**Intracellular metabolites (negative-mode HILIC) in human BT-474 breast cancer cells treated with FASN inhibitors**

BT-474 is a HER2-amplified human breast cancer cell line. These cells were treated for 24 h with one of three fatty acid synthase (FASN) inhibitors, TVB-2640 (denifanstat), TVB-3166 or cerulenin, or with DMSO vehicle, and their polar metabolites were measured by targeted LC-MS/MS. FASN uses acetyl-CoA and malonyl-CoA to build palmitate, so blocking it is expected to back up its substrates and deplete long-chain acyl-CoAs. Cerulenin is an older covalent inhibitor that also reacts with other enzymes. The study found that some commonly used FASN inhibitors do not reproduce the metabolic signature of FASN inhibition, and here cerulenin at this dose does not match the pattern seen with the TVB compounds.

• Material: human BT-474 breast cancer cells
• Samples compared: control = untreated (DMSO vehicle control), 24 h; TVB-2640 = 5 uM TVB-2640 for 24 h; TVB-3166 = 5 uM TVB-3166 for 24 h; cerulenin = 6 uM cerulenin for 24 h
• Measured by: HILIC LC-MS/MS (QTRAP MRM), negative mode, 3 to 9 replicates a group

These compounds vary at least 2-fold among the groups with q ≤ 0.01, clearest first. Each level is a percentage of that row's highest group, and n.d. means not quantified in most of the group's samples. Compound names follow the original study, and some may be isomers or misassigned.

| metabolite | control | TVB-2640 | TVB-3166 | cerulenin |
| --- | --- | --- | --- | --- |
| Malonic acid | <1 | 100 | 74 | <1 |
| Malonyl-CoA | 3 | 100 | 67 | 3 |
| Succinic acid | 7 | 100 | 68 | 6 |
| Butyryl-CoA | 100 | 7 | 6 | 71 |
| Myristoyl-CoA | 100 | 8 | 17 | 71 |
| Palmitoyl-CoA | 100 | 7 | 12 | 83 |
| Lauroyl-CoA | 100 | 20 | 32 | 84 |
| Palmitoleoyl-CoA | 100 | 21 | 27 | 84 |
| Pyruvic acid | 100 | 49 | 43 | 70 |
| Oleoyl-CoA | 81 | 27 | 49 | 100 |
| NADH | 71 | 33 | 100 | 66 |

Malonic acid, malonyl-CoA and succinic acid peak with TVB-2640 and stay high with TVB-3166, but sit near control levels with cerulenin. Myristoyl-, palmitoyl- and butyryl-CoA fall below a fifth of control under both TVB compounds, while cerulenin-treated cells keep most of them. This pattern suggests that cerulenin at this dose does not reproduce the metabolic signature of the TVB compounds.